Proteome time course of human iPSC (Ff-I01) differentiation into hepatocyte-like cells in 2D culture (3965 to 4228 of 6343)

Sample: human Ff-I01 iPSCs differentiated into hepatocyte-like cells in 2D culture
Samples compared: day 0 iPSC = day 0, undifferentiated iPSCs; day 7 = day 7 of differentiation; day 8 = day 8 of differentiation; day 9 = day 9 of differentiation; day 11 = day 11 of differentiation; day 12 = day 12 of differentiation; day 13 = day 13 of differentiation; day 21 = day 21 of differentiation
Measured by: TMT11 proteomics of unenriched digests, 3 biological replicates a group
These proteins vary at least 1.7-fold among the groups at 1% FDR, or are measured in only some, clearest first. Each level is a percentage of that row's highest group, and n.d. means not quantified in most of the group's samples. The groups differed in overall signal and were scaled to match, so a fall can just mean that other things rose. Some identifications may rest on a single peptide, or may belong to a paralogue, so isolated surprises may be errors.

symbol,protein_id,protein_name,day 0 iPSC,day 7,day 8,day 9,day 11,day 12,day 13,day 21
POLR2M,Q6EEV4,"DNA-directed RNA polymerase II subunit GRINL1A, isoforms 4/5",100,30,33,28,28,31,31,31
SF3B3,Q15393,Splicing factor 3B subunit 3,82,100,89,88,75,60,64,45
RABGAP1,Q9Y3P9,Rab GTPase-activating protein 1,100,38,40,47,51,57,55,59
TTF1,Q15361,Transcription termination factor 1,93,100,96,80,64,63,59,38
SEZ6L2,Q6UXD5,Seizure 6-like protein 2,43,68,75,62,50,74,100,32
PRPF19,Q9UMS4,Pre-mRNA-processing factor 19,70,100,85,89,80,65,67,44
BROX,Q5VW32,BRO1 domain-containing protein BROX,100,46,44,48,34,40,31,38
MREG,Q8N565,Melanoregulin,32,46,53,42,47,68,100,94
ERF,P50548,ETS domain-containing transcription factor ERF,65,59,59,72,100,76,69,31
VPS29,Q9UBQ0,Vacuolar protein sorting-associated protein 29,50,39,39,50,47,52,59,100
ARL6IP6,Q8N6S5,ADP-ribosylation factor-like protein 6-interacting protein 6,34,96,97,100,89,91,54,39
UBQLN4,Q9NRR5,Ubiquilin-4,95,100,94,78,82,77,79,44
GPD2,P43304,"Glycerol-3-phosphate dehydrogenase, mitochondrial",39,78,85,79,92,86,100,81
TNFRSF21,O75509,Tumor necrosis factor receptor superfamily member 21,57,73,100,53,49,39,39,16
PLEKHA6,Q5VTI5,Pleckstrin homology domain-containing family A member 6,31,44,61,91,41,40,46,100
PRKAB2,O43741,5'-AMP-activated protein kinase subunit beta-2,26,39,41,53,55,65,48,100
NDUFA7,O95182,NADH dehydrogenase [ubiquinone] 1 alpha subcomplex subunit 7,42,61,49,51,58,65,82,100
GDI2,E7EU23,Rab GDP dissociation inhibitor beta,100,29,26,36,36,36,36,42
IMP3,Q9NV31,U3 small nucleolar ribonucleoprotein protein IMP3,88,99,100,86,81,76,62,38
FIZ1,Q96SL8,Flt3-interacting zinc finger protein 1,37,93,88,69,97,88,100,56
DYNC1H1,Q14204,Cytoplasmic dynein 1 heavy chain 1,100,39,52,62,73,82,69,72
ZNRD2,O60232,Protein ZNRD2,100,53,46,40,43,36,39,65
USP19,O94966,Ubiquitin carboxyl-terminal hydrolase 19,100,65,71,65,53,51,45,38
RPL15,P61313,Large ribosomal subunit protein eL15,100,31,52,48,38,40,38,39
GOLGB1,Q14789,Golgin subfamily B member 1,39,44,55,46,55,74,91,100
VWA8,E2QRD0,von Willebrand factor A domain-containing protein 8,51,42,45,48,68,73,81,100
COMMD3,Q9UBI1,COMM domain-containing protein 3,28,46,49,68,76,68,73,100
SGTA,O43765,Small glutamine-rich tetratricopeptide repeat-containing protein alpha,100,79,68,70,53,48,39,37
GOLM2,Q6P4E1,Protein GOLM2,41,63,65,64,65,80,100,97
ELOF1,K7EN05,Transcription elongation factor 1 homolog,97,100,95,77,72,59,62,41
MEA1,Q16626,Male-enhanced antigen 1,100,54,54,61,40,40,31,28
CHMP2A,O43633,Charged multivesicular body protein 2a,100,51,53,44,42,48,39,47
LARP1,Q6PKG0,La-related protein 1,100,37,34,50,60,64,62,60
NDUFA12,Q9UI09,NADH dehydrogenase [ubiquinone] 1 alpha subcomplex subunit 12,41,40,39,41,47,52,71,100
HSPA4L,E7ES43,Heat shock 70 kDa protein 4L,100,83,93,94,72,60,55,44
B4GAT1,O43505,"Beta-1,4-glucuronyltransferase 1",21,100,83,49,57,69,75,59
SENP1,Q9P0U3,Sentrin-specific protease 1,43,100,94,83,70,74,64,38
FZD2,Q14332,Frizzled-2,91,67,36,35,26,35,100,47
MTG2,Q9H4K7,Mitochondrial ribosome-associated GTPase 2,47,52,44,35,40,38,45,100
KNTC1,P50748,Kinetochore-associated protein 1,100,23,23,29,30,23,23,27
ACSS2,Q9NR19,"Acetyl-coenzyme A synthetase, cytoplasmic",32,31,34,36,34,36,51,100
CSTF2T,Q9H0L4,Cleavage stimulation factor subunit 2 tau variant,62,100,86,73,77,61,66,40
IDH3B,O43837,"Isocitrate dehydrogenase [NAD] subunit beta, mitochondrial",34,44,47,38,42,43,45,100
KIF14,Q15058,Kinesin-like protein KIF14,100,63,58,63,34,28,23,18
AHCYL2,Q96HN2,Adenosylhomocysteinase 3,100,38,37,40,46,57,79,96
ASCC1,Q8N9N2,Activating signal cointegrator 1 complex subunit 1,75,40,47,51,52,46,46,100
SDC1,P18827,Syndecan-1,41,28,29,33,25,74,83,100
HSP90B1,P14625,Endoplasmin,36,49,47,37,55,64,74,100
RAB3GAP1,Q15042,Rab3 GTPase-activating protein catalytic subunit,100,44,46,44,42,49,48,68
NDEL1,A6NIZ0,Nuclear distribution protein nudE-like 1,41,52,50,48,58,74,96,100
GLYR1,Q49A26,Cytokine-like nuclear factor N-PAC,69,95,100,91,98,95,73,36
RFC1,P35251,Replication factor C subunit 1,66,82,87,100,93,77,62,38
TIMM10B,Q9Y5J6,Mitochondrial import inner membrane translocase subunit Tim10 B,33,59,52,47,51,49,61,100
EIF4E2,B9A044,Eukaryotic translation initiation factor 4E type 2,100,66,66,73,74,60,47,38
FBXO22,Q8NEZ5,F-box only protein 22,100,49,53,61,47,40,33,32
HNRNPC,P07910,Heterogeneous nuclear ribonucleoproteins C1/C2,62,100,88,87,89,75,74,37
SYPL1,C9JYN0,Synaptophysin-like protein 1,30,50,47,59,64,59,60,100
NUP107,P57740,Nuclear pore complex protein Nup107,100,83,82,65,62,59,55,39
COX7C,P15954,"Cytochrome c oxidase subunit 7C, mitochondrial",50,52,40,39,48,59,77,100
SCAF1,Q9H7N4,"Splicing factor, arginine/serine-rich 19",100,92,57,41,52,59,48,38
C9orf40,Q8IXQ3,Uncharacterized protein C9orf40,100,73,63,74,53,44,36,30
NOL4L,Q96MY1,Nucleolar protein 4-like,37,78,84,93,100,87,87,46
RNPS1,H3BMM9,RNA-binding protein with serine-rich domain 1,57,100,89,80,70,61,59,35
NUP205,Q92621,Nuclear pore complex protein Nup205,100,98,87,80,72,69,60,44
PIGG,E7EM50,GPI ethanolamine phosphate transferase 2,34,48,57,52,60,67,83,100
SNRPD1,P62314,Small nuclear ribonucleoprotein Sm D1,100,43,46,55,49,45,40,33
POLR2K,P53803,"DNA-directed RNA polymerases I, II, and III subunit RPABC4",55,100,90,87,71,57,61,36
C19orf47,Q8N9M1,Uncharacterized protein C19orf47,36,87,100,81,74,78,73,61
LRRFIP2,Q9Y608,Leucine-rich repeat flightless-interacting protein 2,59,41,47,50,72,84,100,99
ITSN1,E9PD98,Intersectin-1,100,58,66,73,60,62,55,42
PANX1,Q96RD7,Pannexin-1,36,100,81,72,67,71,71,92
ARPIN,Q7Z6K5,Arpin,100,41,41,46,50,47,39,60
CACNA2D1,P54289,Voltage-dependent calcium channel subunit alpha-2/delta-1,100,76,77,59,55,51,57,27
SNRPF,P62306,Small nuclear ribonucleoprotein F,74,100,88,96,75,58,63,40
NMT1,P30419,Glycylpeptide N-tetradecanoyltransferase 1,93,38,39,46,54,52,54,100
TANC1,Q9C0D5,Protein TANC1,39,74,66,64,86,100,95,80
TRMT6,Q9UJA5,tRNA (adenine(58)-N(1))-methyltransferase non-catalytic subunit TRM6,100,99,86,83,71,57,49,39
FERMT2,Q96AC1,Fermitin family homolog 2,65,100,87,90,50,47,43,39
SLC2A6,Q9UGQ3,"Solute carrier family 2, facilitated glucose transporter member 6",46,77,100,74,48,34,38,81
SNRPE,P62304,Small nuclear ribonucleoprotein E,52,100,84,86,68,52,56,38
PKP4,Q99569,Plakophilin-4,40,42,40,49,57,81,100,47
DTYMK,P23919,Thymidylate kinase,100,56,59,54,43,43,43,61
NEO1,Q92859,Neogenin,22,45,50,45,66,81,100,55
ROMO1,P60602,Reactive oxygen species modulator 1,37,79,75,62,72,84,100,88
HMBS,P08397,Porphobilinogen deaminase,100,49,37,40,31,25,28,27
SIRT5,Q9NXA8,"NAD-dependent protein deacylase sirtuin-5, mitochondrial",100,40,41,40,41,47,56,72
PMVK,Q15126,Phosphomevalonate kinase,100,60,61,48,34,37,34,60
NT5DC3,Q86UY8,5'-nucleotidase domain-containing protein 3,35,100,95,74,60,65,78,58
SQSTM1,Q13501,Sequestosome-1,56,57,49,47,40,44,63,100
STX8,Q9UNK0,Syntaxin-8,32,59,58,64,76,84,100,56
PPCDC,Q96CD2,Phosphopantothenoylcysteine decarboxylase,100,60,58,62,51,35,27,39
PRKRA,O75569,Interferon-inducible double-stranded RNA-dependent protein kinase activator A,95,87,100,90,81,76,68,45
HSPA1A,P08107,Heat shock 70 kDa protein 1A,86,87,97,100,67,51,41,50
POLR2B,C9J2Y9,DNA-directed RNA polymerase,93,100,99,95,83,83,63,47
KIAA0930,B0QY16,Uncharacterized protein KIAA0930,100,30,35,44,48,51,56,60
CDK17,Q00537,Cyclin-dependent kinase 17,76,100,91,83,71,78,75,40
PHF20L1,F8W9L8,PHD finger protein 20-like protein 1,38,99,100,89,72,76,69,45
CCDC86,Q9H6F5,Coiled-coil domain-containing protein 86,100,90,64,45,36,34,31,40
STAT6,P42226,Signal transducer and activator of transcription 6,100,52,52,41,36,38,35,63
SLC25A35,Q3KQZ1,Solute carrier family 25 member 35,97,87,100,89,71,58,56,30
ZNF629,Q9UEG4,Zinc finger protein 629,74,100,77,65,83,81,62,35
HSPA6,P17066,Heat shock 70 kDa protein 6,60,54,46,44,49,55,61,100
NDN,Q99608,Necdin,33,50,56,78,44,43,52,100
CPSF4,O95639,Cleavage and polyadenylation specificity factor subunit 4,62,100,79,82,72,68,67,41
CYCS,C9JFR7,Cytochrome c,57,32,32,31,29,30,43,100
GABPB1,F5H7I4,GA-binding protein subunit beta-1,100,50,75,56,44,40,33,24
HMGN3,Q15651,High mobility group nucleosome-binding domain-containing protein 3,44,65,62,79,80,91,100,36
PRDX5,P30044,"Peroxiredoxin-5, mitochondrial",49,74,65,51,47,56,65,100
PQBP1,O60828,Polyglutamine-binding protein 1,76,100,84,86,78,63,72,46
RAMAC,Q9BTL3,RNA guanine-N7 methyltransferase activating subunit,90,100,90,92,74,58,59,43
TLK2,Q86UE8,Serine/threonine-protein kinase tousled-like 2,89,100,83,85,84,62,57,39
ATXN7L3B,Q96GX2,Ataxin-7-like protein 3B,100,33,31,41,40,38,30,24
SEMA5A,Q13591,Semaphorin-5A,29,81,100,63,48,45,59,48
ATG3,Q9NT62,Ubiquitin-like-conjugating enzyme ATG3,100,38,38,42,36,43,40,45
CTDP1,Q9Y5B0,RNA polymerase II subunit A C-terminal domain phosphatase,100,73,61,58,49,39,41,53
RPL6,Q02878,Large ribosomal subunit protein eL6,93,32,47,52,62,66,60,100
BAG3,O95817,BAG family molecular chaperone regulator 3,35,36,29,34,33,41,47,100
ZBTB21,Q9ULJ3,Zinc finger and BTB domain-containing protein 21,64,100,88,80,68,54,49,39
BOP1,Q14137,Ribosome biogenesis protein BOP1,81,100,76,62,53,49,49,39
ABRACL,Q9P1F3,Costars family protein ABRACL,100,25,24,29,44,37,43,46
KHSRP,Q92945,Far upstream element-binding protein 2,89,89,90,100,89,76,70,41
AHDC1,Q5TGY3,Transcription factor Gibbin,94,79,83,82,100,86,75,39
TXNL4A,P83876,Thioredoxin-like protein 4A,100,36,23,36,42,33,30,28
BRD8,Q9H0E9,Bromodomain-containing protein 8,84,100,81,86,79,64,63,42
MED23,Q5JWT2,Mediator of RNA polymerase II transcription subunit 23,86,100,94,98,88,77,75,47
UFC1,Q9Y3C8,Ubiquitin-fold modifier-conjugating enzyme 1,100,36,31,44,49,56,56,79
RAE1,P78406,mRNA export factor RAE1,76,100,91,82,69,62,59,40
DDX31,F8WAJ0,Probable ATP-dependent RNA helicase DDX31,54,85,100,76,60,54,48,32
ADCK1,F8W9Q8,Uncharacterized aarF domain-containing protein kinase 1,44,31,41,41,53,72,73,100
EIF2AK2,P19525,"Interferon-induced, double-stranded RNA-activated protein kinase",100,44,56,58,46,50,45,94
SC5D,O75845,Lathosterol oxidase,24,46,66,65,27,42,51,100
PGAM1,P18669,Phosphoglycerate mutase 1,100,38,37,37,29,30,30,32
PANK4,Q9NVE7,4'-phosphopantetheine phosphatase,100,32,37,44,53,54,48,56
GNB2,P62879,Guanine nucleotide-binding protein G(I)/G(S)/G(T) subunit beta-2,39,100,92,82,75,88,91,94
PTPRK,F5GXI4,Protein-tyrosine-phosphatase,37,49,54,48,63,93,100,54
BCKDHA,P12694,"2-oxoisovalerate dehydrogenase subunit alpha, mitochondrial",59,43,53,56,70,78,100,87
OSTF1,Q92882,Osteoclast-stimulating factor 1,40,49,48,49,32,40,36,100
DDX39B,F8VQ10,Spliceosome RNA helicase DDX39B,90,100,89,87,80,66,74,48
TRAPPC4,Q9Y296,Trafficking protein particle complex subunit 4,100,60,65,60,42,44,42,45
ZFC3H1,O60293,Zinc finger C3H1 domain-containing protein,56,96,100,84,70,62,53,42
PDCL,Q13371,Phosducin-like protein,98,100,78,71,50,46,40,33
TOMM5,Q8N4H5,Mitochondrial import receptor subunit TOM5 homolog,38,60,52,51,52,62,75,100
AMPD2,Q01433,AMP deaminase 2,89,36,38,42,54,63,63,100
ROGDI,Q9GZN7,Protein rogdi homolog,56,44,54,60,82,86,100,98
SNX19,Q92543,Sorting nexin-19,25,75,64,60,63,61,69,100
MRPS33,C9JBY7,"28S ribosomal protein S33, mitochondrial",55,41,46,51,63,82,74,100
NUFIP1,Q9UHK0,FMR1-interacting protein NUFIP1,51,100,79,78,55,44,37,26
CALCOCO1,Q9P1Z2,Calcium-binding and coiled-coil domain-containing protein 1,60,74,100,92,52,55,66,32
PPM1D,O15297,Protein phosphatase 1D,100,86,100,70,50,36,31,22
TARDBP,Q13148,TAR DNA-binding protein 43,59,100,86,100,84,71,80,40
CHCHD5,Q9BSY4,Coiled-coil-helix-coiled-coil-helix domain-containing protein 5,72,100,72,58,47,46,63,31
EZH2,Q15910,Histone-lysine N-methyltransferase EZH2,84,100,84,79,54,48,46,32
KAT2A,Q92830,Histone acetyltransferase KAT2A,37,87,100,83,77,77,61,40
NRIP1,P48552,Nuclear receptor-interacting protein 1,34,88,98,94,100,76,71,59
ADD1,P35611,Alpha-adducin,49,55,65,74,99,98,100,51
ZNF148,Q9UQR1,Zinc finger protein 148,28,57,46,45,73,73,81,100
CAAP1,Q9H8G2,Caspase activity and apoptosis inhibitor 1,45,100,84,69,63,63,71,38
ZFYVE9,O95405,Zinc finger FYVE domain-containing protein 9,56,40,45,68,92,83,100,73
STYX,Q8WUJ0,Serine/threonine/tyrosine-interacting protein,100,40,41,40,36,40,38,18
PPIF,P30405,"Peptidyl-prolyl cis-trans isomerase F, mitochondrial",30,54,44,32,35,38,53,100
PNN,Q9H307,Pinin,62,100,79,77,75,62,68,40
PEX3,P56589,Peroxisomal biogenesis factor 3,45,51,55,32,44,66,84,100
RAB34,A8MYQ9,Ras-related protein Rab-34,93,48,41,44,47,58,61,100
DNAJB11,F5GXK8,,42,52,52,52,67,76,98,100
PIGU,Q9H490,GPI-anchor transamidase component PIGU,37,56,69,64,80,95,93,100
RAB5C,P51148,Ras-related protein Rab-5C,42,50,61,59,78,98,100,33
RAB12,Q6IQ22,Ras-related protein Rab-12,57,40,43,46,44,61,69,100
VPS35,Q96QK1,Vacuolar protein sorting-associated protein 35,73,37,37,51,56,63,74,100
CD59,E9PNW4,CD59 glycoprotein,31,77,84,85,67,81,91,100
ANKRD50,Q9ULJ7,Ankyrin repeat domain-containing protein 50,57,52,47,48,75,90,100,88
PPP1R14A,Q96A00,Protein phosphatase 1 regulatory subunit 14A,18,52,41,31,39,28,27,100
ARHGAP18,Q8N392,Rho GTPase-activating protein 18,35,31,52,62,79,78,72,100
KDSR,Q06136,3-ketodihydrosphingosine reductase,35,87,85,82,85,100,86,93
DAPK3,O43293,Death-associated protein kinase 3,39,84,71,64,59,61,47,100
DDAH2,O95865,Putative hydrolase DDAH2,53,67,77,100,91,74,67,31
POLR2G,P62487,DNA-directed RNA polymerase II subunit RPB7,80,100,85,86,69,59,63,43
CS,B4DJV2,Citrate synthase,37,57,54,48,53,63,72,100
FAM13A,E9PGM7,Protein FAM13A,43,30,47,49,84,77,86,100
PISD,Q9UG56,"Phosphatidylserine decarboxylase proenzyme, mitochondrial",33,98,94,87,89,94,98,100
DEGS1,O15121,Sphingolipid delta(4)-desaturase DES1,39,47,54,45,70,90,100,70
FKBP7,Q9Y680,Peptidyl-prolyl cis-trans isomerase FKBP7,37,44,54,64,87,83,100,53
PKIG,Q5H937,cAMP-dependent protein kinase inhibitor gamma,100,39,35,34,24,28,28,25
NQO1,B4DLR8,NAD(P)H dehydrogenase [quinone] 1,56,27,53,60,70,100,93,84
CDC26,Q8NHZ8,Anaphase-promoting complex subunit CDC26,100,48,50,48,50,43,38,43
FZD7,O75084,Frizzled-7,32,100,64,76,56,57,41,26
ACAD9,Q9H845,"Complex I assembly factor ACAD9, mitochondrial",39,53,43,46,60,62,92,100
TAF15,Q92804,TATA-binding protein-associated factor 2N,93,87,92,100,90,82,91,38
BAZ1B,Q9UIG0,Tyrosine-protein kinase BAZ1B,41,85,93,100,77,81,50,30
CPSF1,Q10570,Cleavage and polyadenylation specificity factor subunit 1,58,100,91,80,69,65,67,42
PHKA2,P46019,"Phosphorylase b kinase regulatory subunit alpha, liver isoform",71,36,38,46,55,59,60,100
RNF5,E7EM95,E3 ubiquitin-protein ligase RNF5,35,85,100,78,53,55,43,58
MED1,Q15648,Mediator of RNA polymerase II transcription subunit 1,62,100,88,80,74,61,65,47
ROBO1,Q9Y6N7,Roundabout homolog 1,85,74,100,96,61,37,42,36
SF1,Q15637,Splicing factor 1,88,100,84,85,79,64,66,42
BTAF1,O14981,TATA-binding protein-associated factor 172,100,75,67,70,54,47,42,38
NELFA,Q9H3P2,Negative elongation factor A,87,97,100,86,85,63,62,37
PAF1,Q8N7H5,RNA polymerase II-associated factor 1 homolog,75,100,81,86,76,62,64,45
PCTP,Q9UKL6,Phosphatidylcholine transfer protein,24,55,45,100,62,40,30,23
TIMM22,Q9Y584,Mitochondrial import inner membrane translocase subunit Tim22,35,60,50,45,53,57,55,100
ADAM17,P78536,Disintegrin and metalloproteinase domain-containing protein 17,34,65,72,56,71,90,100,85
UAP1,Q16222,UDP-N-acetylhexosamine pyrophosphorylase,100,42,38,35,31,42,47,53
RAP1GDS1,P52306,Rap1 GTPase-GDP dissociation stimulator 1,100,40,32,35,37,41,44,36
TXLNA,P40222,Alpha-taxilin,82,43,39,45,56,47,56,100
DDX52,Q9Y2R4,Probable ATP-dependent RNA helicase DDX52,45,86,96,100,84,86,52,32
COPS3,Q9UNS2,COP9 signalosome complex subunit 3,100,43,38,45,45,43,35,32
PITPNB,P48739,Phosphatidylinositol transfer protein beta isoform,100,38,33,39,43,45,43,71
DYNC1I2,Q13409,Cytoplasmic dynein 1 intermediate chain 2,100,37,43,58,64,63,61,69
CYC1,P08574,"Cytochrome c1, heme protein, mitochondrial",36,58,65,54,73,74,73,100
DPM1,Q5QPK2,Dolichol-phosphate mannosyltransferase subunit 1,36,75,76,62,66,65,70,100
FLII,Q13045,Protein flightless-1 homolog,45,53,60,60,66,77,72,100
PABPC4,Q13310,Polyadenylate-binding protein 4,77,49,55,62,76,80,80,100
TNFAIP3,P21580,Tumor necrosis factor alpha-induced protein 3,31,61,80,83,68,100,85,63
AP2A2,O94973,AP-2 complex subunit alpha-2,48,52,50,47,52,71,76,100
PCCA,P05165,"Propionyl-CoA carboxylase alpha chain, mitochondrial",58,43,51,50,76,87,100,64
DIDO1,Q9BTC0,Death-inducer obliterator 1,41,100,76,80,69,60,63,55
RAI14,E7EMX7,Ankycorbin,100,68,60,57,44,45,54,97
POLR3E,Q9NVU0,DNA-directed RNA polymerase III subunit RPC5,100,67,60,74,66,53,47,27
ESRP2,Q9H6T0,Epithelial splicing regulatory protein 2,41,52,61,60,81,66,62,100
TRIP12,Q14669,E3 ubiquitin-protein ligase TRIP12,45,100,90,73,61,66,65,45
WDFY1,Q8IWB7,WD repeat and FYVE domain-containing protein 1,77,46,53,63,71,81,100,84
TXNDC17,Q9BRA2,Thioredoxin domain-containing protein 17,100,30,32,33,40,46,63,84
SECISBP2L,Q93073,Selenocysteine insertion sequence-binding protein 2-like,38,52,66,67,73,75,82,100
TMEM165,Q9HC07,Putative divalent cation/proton antiporter TMEM165,40,53,50,56,63,72,73,100
RFT1,B5MDE0,Protein RFT1 homolog,39,82,84,85,90,100,99,84
NUP155,O75694,Nuclear pore complex protein Nup155,100,97,81,78,70,64,59,42
UBN1,Q9NPG3,Ubinuclein-1,39,42,62,78,88,100,92,87
SNRNP48,Q6IEG0,U11/U12 small nuclear ribonucleoprotein 48 kDa protein,69,100,95,81,63,53,55,44
CGGBP1,Q9UFW8,CGG triplet repeat-binding protein 1,100,93,79,80,65,53,53,41
TRPT1,Q86TN4,tRNA 2'-phosphotransferase 1,78,100,99,85,62,48,45,42
SNRNP200,O75643,U5 small nuclear ribonucleoprotein 200 kDa helicase,91,100,87,83,79,69,64,46
ECE1,P42892,Endothelin-converting enzyme 1,34,38,36,35,56,67,100,74
PFDN1,O60925,Prefoldin subunit 1,100,77,62,85,69,59,50,32
UBAC1,Q9BSL1,Ubiquitin-associated domain-containing protein 1,100,36,30,36,35,36,33,37
B1AN89,B1AN89,,100,44,39,35,34,31,34,48
RNF113A,O15541,E3 ubiquitin-protein ligase RNF113A,70,100,74,67,57,49,43,41
LGR4,Q9BXB1,Leucine-rich repeat-containing G-protein coupled receptor 4,36,47,67,69,78,92,100,83
RPAP1,Q9BWH6,RNA polymerase II-associated protein 1,100,50,52,49,45,43,38,35
METTL9,H3BN86,Methyltransferase-like protein 9,42,57,59,52,55,69,100,88
F8A1,P23610,40-kDa huntingtin-associated protein,100,41,39,55,58,64,75,80
RPL27,P61353,Large ribosomal subunit protein eL27,100,32,39,52,61,65,54,92
TRAF2,Q12933,TNF receptor-associated factor 2,100,65,74,63,56,50,41,37
SKIC2,Q15477,Superkiller complex protein 2,100,42,48,53,63,63,62,96
ARVCF,C9JJX6,Armadillo repeat protein deleted in velo-cardio-facial syndrome,54,99,100,100,68,46,43,57
PLPP3,O14495,Phospholipid phosphatase 3,35,48,75,100,87,83,86,67
ITPR2,Q14571,"Inositol 1,4,5-trisphosphate-gated calcium channel ITPR2",32,28,29,26,39,61,73,100
PARVB,Q9HBI1,Beta-parvin,85,34,45,52,73,100,99,70
DDX59,Q5T1V6,Probable ATP-dependent RNA helicase DDX59,100,93,76,66,55,46,39,39
PITPNM1,O00562,Membrane-associated phosphatidylinositol transfer protein 1,37,42,53,55,39,37,35,100
VPS26B,Q4G0F5,Vacuolar protein sorting-associated protein 26B,61,44,56,65,70,76,77,100
JPT2,Q9H910,Jupiter microtubule associated homolog 2,100,37,25,31,34,30,30,34
ARHGEF15,O94989,Rho guanine nucleotide exchange factor 15,26,100,72,70,47,33,41,44
MRTO4,Q9UKD2,mRNA turnover protein 4 homolog,91,100,81,62,55,54,51,47
TEAD3,Q99594,Transcriptional enhancer factor TEF-5,43,100,94,96,77,61,53,40
SLIRP,Q9GZT3,"SRA stem-loop-interacting RNA-binding protein, mitochondrial",100,78,80,63,71,76,77,37
SLAIN2,Q9P270,SLAIN motif-containing protein 2,45,36,34,40,54,57,58,100
SNX25,Q9H3E2,Sorting nexin-25,100,71,69,54,57,54,43,28
NDST2,J3KNC8,Bifunctional heparan sulfate N-deacetylase/N-sulfotransferase 2,19,45,69,53,61,61,65,100
DNALI1,O14645,Axonemal dynein light intermediate polypeptide 1,42,62,59,50,41,43,47,100
ADAM19,E7ENW4,Disintegrin and metalloproteinase domain-containing protein 19,36,100,98,74,63,51,51,45
CEP78,A8MST6,Centrosomal protein of 78 kDa,94,100,98,100,82,81,57,42
CHCHD2,Q9Y6H1,Coiled-coil-helix-coiled-coil-helix domain-containing protein 2,90,100,56,40,57,66,66,86
NCOA5,Q9HCD5,Nuclear receptor coactivator 5,45,100,68,70,57,50,55,37
CD9,A6NNI4,Tetraspanin,100,47,43,32,23,43,44,79
NME2,F6XY72,nucleoside-diphosphate kinase,100,16,13,14,13,16,22,27